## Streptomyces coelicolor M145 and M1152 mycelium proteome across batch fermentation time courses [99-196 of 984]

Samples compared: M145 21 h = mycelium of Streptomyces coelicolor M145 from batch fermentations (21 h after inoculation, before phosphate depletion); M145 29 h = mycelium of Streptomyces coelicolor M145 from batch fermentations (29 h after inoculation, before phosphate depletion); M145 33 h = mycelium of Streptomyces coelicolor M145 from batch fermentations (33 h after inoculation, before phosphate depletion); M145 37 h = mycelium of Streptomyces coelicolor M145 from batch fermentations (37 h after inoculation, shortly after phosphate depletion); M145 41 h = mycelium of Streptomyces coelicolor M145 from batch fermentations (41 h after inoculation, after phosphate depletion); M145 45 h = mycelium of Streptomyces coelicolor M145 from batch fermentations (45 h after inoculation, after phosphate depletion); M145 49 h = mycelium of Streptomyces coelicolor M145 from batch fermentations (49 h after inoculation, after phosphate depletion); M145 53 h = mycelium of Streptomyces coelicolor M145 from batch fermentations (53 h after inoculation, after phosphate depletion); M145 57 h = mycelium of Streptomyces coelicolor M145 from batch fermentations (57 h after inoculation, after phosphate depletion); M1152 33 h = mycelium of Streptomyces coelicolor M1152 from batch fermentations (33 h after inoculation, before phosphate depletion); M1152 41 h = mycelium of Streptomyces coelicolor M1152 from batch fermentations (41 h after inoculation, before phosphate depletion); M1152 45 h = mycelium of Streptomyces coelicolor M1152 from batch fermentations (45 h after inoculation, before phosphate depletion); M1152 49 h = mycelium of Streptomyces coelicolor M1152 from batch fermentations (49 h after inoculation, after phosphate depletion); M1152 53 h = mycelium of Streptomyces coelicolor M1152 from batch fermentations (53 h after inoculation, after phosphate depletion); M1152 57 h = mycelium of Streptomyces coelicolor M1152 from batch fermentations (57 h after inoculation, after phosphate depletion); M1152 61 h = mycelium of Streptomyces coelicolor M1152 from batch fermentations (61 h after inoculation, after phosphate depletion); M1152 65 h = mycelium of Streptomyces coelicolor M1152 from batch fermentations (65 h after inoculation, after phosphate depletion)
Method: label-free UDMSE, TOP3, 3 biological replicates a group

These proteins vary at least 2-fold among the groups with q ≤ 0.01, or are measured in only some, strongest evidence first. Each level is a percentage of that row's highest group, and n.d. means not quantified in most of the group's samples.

gene or accession,protein,M145 21 h,M145 29 h,M145 33 h,M145 37 h,M145 41 h,M145 45 h,M145 49 h,M145 53 h,M145 57 h,M1152 33 h,M1152 41 h,M1152 45 h,M1152 49 h,M1152 53 h,M1152 57 h,M1152 61 h,M1152 65 h
SCO6098,sulfate adenylyltransferase subunit 2,100,72,53,47,33,19,19,20,15,63,58,40,44,25,16,17,12
SCO3060,phosphoribosylaminoimidazole carboxylase ATPase subunit PurK,20,100,72,53,49,50,52,45,40,18,10,16,16,15,15,17,15
SCO4595,putative oxidoreductase,13,42,44,54,62,62,52,50,54,40,60,55,60,84,85,100,95
SCO0617,Probable phosphoketolase,5,9,56,64,70,73,77,71,65,10,42,77,84,93,94,97,100
SCO4584,putative membrane protein,14,32,35,54,69,81,100,92,95,41,61,57,63,87,86,87,96
SCO1766,putative glycohydrolase,10,29,38,46,42,42,31,28,24,100,98,83,56,46,38,36,27
SCO0682,Uncharacterized protein,14,54,67,71,82,93,86,89,100,49,80,72,78,98,93,95,93
SCO5459,putative enoyl-coA hydratase,5,74,49,60,63,68,79,89,100,9,4,10,5,6,7,7,5
SCO7417,putative cytochrome P450-family protein.,100,30,18,8,n.d.,n.d.,n.d.,n.d.,n.d.,54,34,32,29,24,21,19,17
SCO2816,Luciferase-like domain-containing protein,28,100,81,59,55,49,44,43,38,20,17,16,19,15,16,15,n.d.
SCO5798,putative secreted protein,28,20,20,32,47,52,61,54,36,93,84,69,75,70,79,86,100
SCO3239,Hydrolase TatD,n.d.,60,100,40,56,63,56,57,63,20,15,12,15,n.d.,n.d.,n.d.,n.d.
SCO4092,ATP-dependent helicase,51,12,10,15,27,33,56,65,100,52,9,8,9,18,26,28,32
SCO4683,NADP-specific glutamate dehydrogenase,20,36,47,34,21,23,21,17,19,100,82,63,53,51,53,55,55
ilvD,Dihydroxy-acid dehydratase,65,58,54,50,45,42,34,30,31,99,100,97,94,96,91,86,83
SCO4594,putative oxidoreductase,19,42,46,56,58,63,57,63,66,41,63,62,66,90,100,100,96
SCO0923,putative reductase flavoprotein subunit,14,59,100,79,64,59,57,59,55,64,86,87,77,69,71,58,55
SCO6008,probable transcriptional repressor protein,8,7,14,9,8,5,4,6,6,100,20,15,11,11,7,8,7
prcA,Proteasome subunit alpha,24,37,49,64,80,82,92,96,95,48,51,59,57,86,91,92,100
SCO5075,putative oxidoreductase,n.d.,n.d.,n.d.,n.d.,n.d.,4,28,52,100,n.d.,n.d.,n.d.,n.d.,n.d.,n.d.,n.d.,n.d.
SCO1311,YbaK/aminoacyl-tRNA synthetase-associated domain-containing protein,100,5,3,n.d.,n.d.,n.d.,n.d.,n.d.,n.d.,3,n.d.,2,n.d.,n.d.,n.d.,n.d.,n.d.
actII-2,Probable actinorhodin transporter,n.d.,n.d.,n.d.,n.d.,n.d.,4,23,54,100,n.d.,n.d.,n.d.,n.d.,5,n.d.,3,5
SCO5088,Actinorhodin polyketide putative beta-ketoacyl synthase 2,n.d.,n.d.,n.d.,n.d.,n.d.,5,36,75,100,n.d.,n.d.,n.d.,n.d.,n.d.,n.d.,n.d.,n.d.
SCO4444,putative glutathione peroxidase,28,75,100,53,27,17,20,8,10,6,n.d.,6,10,3,n.d.,4,5
SCO1223,ornithine aminotransferase,100,15,14,15,27,35,39,48,43,11,7,12,9,19,20,27,32
SCO5355,threonine synthase,94,74,73,61,52,44,37,31,28,100,86,84,77,71,64,55,53
SCO5880,RedY protein,n.d.,n.d.,n.d.,6,15,56,75,98,100,n.d.,n.d.,n.d.,n.d.,n.d.,n.d.,n.d.,n.d.
SCO1404,Tetratricopeptide repeat protein,100,22,17,12,12,10,8,8,n.d.,27,16,20,19,9,9,10,10
SCO1965,putative export associated protein,33,36,39,48,59,67,64,64,64,77,86,88,87,94,95,98,100
SCO5087,Actinorhodin polyketide putative beta-ketoacyl synthase 1,n.d.,n.d.,n.d.,n.d.,n.d.,4,34,62,100,n.d.,n.d.,n.d.,n.d.,n.d.,n.d.,n.d.,n.d.
SCO1906,putative secreted protein,14,11,10,33,58,70,55,42,60,13,10,11,9,100,64,77,74
SCO3607,putative secreted protein,38,31,35,42,55,60,65,68,71,69,76,80,79,86,92,96,100
prcB,Proteasome subunit beta,16,21,44,52,65,74,72,100,100,36,58,58,57,67,75,85,86
SCO4401,putative lipoprotein,18,11,n.d.,35,58,100,80,99,88,15,n.d.,n.d.,16,45,75,73,70
SCO2018,putative aminopeptidase,21,30,40,42,45,44,47,40,44,80,95,97,91,100,99,91,94
SCO2009,putative branched chain amino acid transport permease,100,n.d.,n.d.,n.d.,n.d.,n.d.,n.d.,n.d.,n.d.,n.d.,3,n.d.,3,4,4,4,5
SCO1059,putative beta-glucosidase,15,26,19,48,81,86,100,99,74,24,30,18,18,19,15,17,20
SCO5893,oxidoreductase,16,13,23,n.d.,22,68,75,79,100,24,28,30,29,23,25,34,32
leuD,3-isopropylmalate dehydratase small subunit,100,82,70,63,53,42,39,31,27,76,66,58,59,45,40,32,30
SCO3146,putative secreted protein,21,20,21,18,36,32,38,31,33,100,94,81,69,70,67,74,66
SCO6097,sulfate adenylyltransferase subunit 1,100,80,60,49,39,27,23,26,28,60,54,43,41,30,25,21,19
SCO2164,putative integral membrane efflux protein,100,53,28,18,16,12,12,13,11,48,29,25,26,28,16,15,14
alc,Probable allantoicase,79,26,34,14,30,66,93,90,99,22,18,23,34,36,64,91,100
vdh,Valine dehydrogenase,n.d.,21,33,56,100,86,72,79,81,20,23,26,29,31,40,44,57
SCO6041,putative protoporphyrinogen oxidase,15,59,86,100,96,84,69,63,50,22,45,46,45,51,40,38,32
SCO5657,aldehyde dehydrogenase,30,30,34,38,39,36,34,29,26,66,70,69,73,83,90,95,100
SCO0396,DUF4910 domain-containing protein,n.d.,n.d.,n.d.,n.d.,4,14,9,63,24,36,n.d.,2,n.d.,100,16,63,52
SCO6691,putative phospholipase C,n.d.,n.d.,8,20,48,53,51,81,100,n.d.,7,n.d.,n.d.,52,53,57,56
acsA,Acetyl-coenzyme A synthetase,27,31,32,36,39,37,40,39,39,84,88,93,100,95,90,87,84
SCO7464,hypothetical protein,100,50,33,26,21,20,19,22,21,45,31,30,31,27,23,20,21
sapA,Spore-associated protein A,100,n.d.,n.d.,n.d.,20,27,47,73,83,n.d.,n.d.,n.d.,n.d.,n.d.,8,n.d.,21
SCO2168,PspA/IM30 family protein,26,38,44,57,71,78,89,89,92,55,61,64,70,81,87,91,100
SCO1548,Transcription factor zinc-finger domain-containing protein,14,27,32,37,43,47,27,10,n.d.,50,73,88,83,94,76,83,100
pfkA3,ATP-dependent 6-phosphofructokinase 3,100,89,32,25,15,19,15,16,14,18,11,10,13,13,15,11,11
kdpB,Potassium-transporting ATPase ATP-binding subunit,25,26,56,87,75,99,91,94,100,36,62,72,79,89,83,95,99
SCO4199,Heparin-binding hemagglutinin,30,33,38,45,58,68,87,84,91,53,65,73,74,87,97,95,100
SCO3897,Uncharacterized protein,69,n.d.,24,23,17,18,17,20,12,100,46,36,27,18,22,30,34
SCO5783,RCK C-terminal domain-containing protein,27,15,20,29,57,57,56,55,55,26,60,81,91,100,92,85,76
SCO2837,putative secreted protein.,22,100,59,55,76,82,70,65,66,17,16,16,12,85,12,14,13
SCO5480,oligopeptide ABC transporter ATP-binding protein,54,55,53,57,76,84,83,91,100,46,43,38,38,33,41,43,45
SCO6766,Radical SAM core domain-containing protein,15,49,80,76,64,77,79,54,40,45,77,88,73,98,100,94,74
SCO4739,putative lipoprotein,100,47,53,32,23,19,19,27,13,75,35,45,65,30,29,32,22
SCO4230,putative response regulator,n.d.,15,16,14,56,66,73,100,97,5,6,10,15,20,80,72,62
SCO3967,Conserved hypothetical membrane protein,37,100,82,78,66,75,87,74,78,21,20,20,22,29,32,31,38
trxA,Thioredoxin 1,14,100,56,54,47,47,48,41,40,37,42,54,58,67,62,52,58
SCO3346,putative transcriptional regulator,100,8,11,14,16,15,15,20,22,n.d.,8,n.d.,8,10,11,17,11
SCO1898,putative substrate binding protein,100,39,17,12,11,10,10,13,9,15,14,13,13,13,13,10,10
SCO1229,putative reductase,100,61,37,n.d.,n.d.,n.d.,12,15,n.d.,44,n.d.,4,n.d.,9,7,8,9
SCO5393,putative ABC transporter ATP-binding subunit,25,38,44,40,53,75,61,89,100,30,24,21,24,21,19,25,22
SCO2884,putative cytochrome P450.,99,98,79,96,100,93,98,87,93,51,26,35,29,28,30,33,32
SCO5898,probable membrane protein,n.d.,n.d.,n.d.,12,25,84,83,92,100,30,18,18,19,16,n.d.,19,n.d.
SCO0315,putative decarboxylase,n.d.,n.d.,n.d.,14,39,54,61,66,96,n.d.,n.d.,24,20,69,78,92,100
SCO5072,hydroxylacyl-CoA dehydrogenase,n.d.,n.d.,n.d.,n.d.,n.d.,5,37,67,100,n.d.,n.d.,n.d.,n.d.,n.d.,n.d.,n.d.,n.d.
SCO0608,putative regulatory protein,23,38,60,81,95,97,100,92,91,59,73,80,83,81,79,71,73
SCO5073,putative oxidoreductase,n.d.,n.d.,n.d.,n.d.,n.d.,6,36,70,100,n.d.,n.d.,n.d.,n.d.,n.d.,n.d.,n.d.,n.d.
SCO5289,putative two component sensor kinase,100,43,34,30,25,22,18,17,20,56,29,21,17,15,13,12,12
SCO2878,Uncharacterized protein,n.d.,20,31,45,69,86,100,96,93,43,67,67,69,75,79,87,88
SCO1196,putative secreted protein,n.d.,n.d.,n.d.,9,32,52,45,79,100,n.d.,n.d.,n.d.,n.d.,17,24,28,36
SCO4587,NADPH-dependent FMN reductase-like domain-containing protein,15,100,71,35,21,13,14,9,14,13,9,9,9,8,11,9,7
SCO4232,putative transcriptional factor regulator,100,35,36,18,21,29,22,29,26,69,54,50,52,32,25,31,32
SCO2383,putative secreted protein,28,100,65,69,63,48,68,55,60,31,27,30,29,26,24,23,21
SCO3721,putative carbonic anhydrase,100,9,10,11,9,8,13,36,23,14,8,7,7,9,n.d.,n.d.,n.d.
SCO5244,anti-sigma factor,19,43,60,72,85,89,100,100,92,37,51,53,62,71,68,61,58
actII-3,Putative membrane protein ActII-3,22,17,16,17,15,16,17,52,100,26,21,21,22,25,30,29,34
trpA,Tryptophan synthase alpha chain,100,20,9,14,8,12,7,12,12,9,9,10,12,10,10,15,12
SCO1858,Sirohydrochlorin chelatase,100,53,19,21,19,14,14,10,14,19,20,23,27,18,18,15,23
SCO0498,putative peptide monooxygenase,23,16,10,5,7,7,80,90,100,15,16,74,70,74,77,83,85
SCO2593,Uncharacterized protein,100,78,87,58,35,32,25,24,21,84,85,82,75,47,33,28,24
SCO2849,Luciferase-like domain-containing protein,n.d.,100,68,69,61,68,61,46,45,19,18,18,16,16,n.d.,17,n.d.
leuC,3-isopropylmalate dehydratase large subunit,100,63,61,53,40,31,33,23,22,49,47,49,47,44,32,30,26
asnO,L-asparagine oxygenase,100,72,5,18,47,67,46,44,55,14,n.d.,5,2,n.d.,2,n.d.,n.d.
SCO0247,Sporulation protein,77,100,90,84,78,82,74,72,68,61,47,47,50,44,41,35,36
SCO5136,putative aminotransferase,31,25,23,41,55,59,60,56,44,52,77,78,83,100,94,96,91
SCO5261,putative malate oxidoreductase,31,40,27,43,37,35,34,31,36,100,89,91,87,76,67,61,53
SCO1873,putative acetyltransferase,100,41,9,7,8,8,9,6,6,5,5,6,8,7,7,6,6
psd,Phosphatidylserine decarboxylase proenzyme,100,27,12,12,15,22,29,24,70,18,22,19,17,15,14,22,19
SCO2640,aspartate semialdehyde dehydrogenase,81,60,48,49,44,36,39,34,29,100,95,94,88,93,75,71,70
SCO1410,putative GntR-family transcriptional regulator.,100,19,11,11,9,14,19,18,25,7,6,11,9,10,10,11,11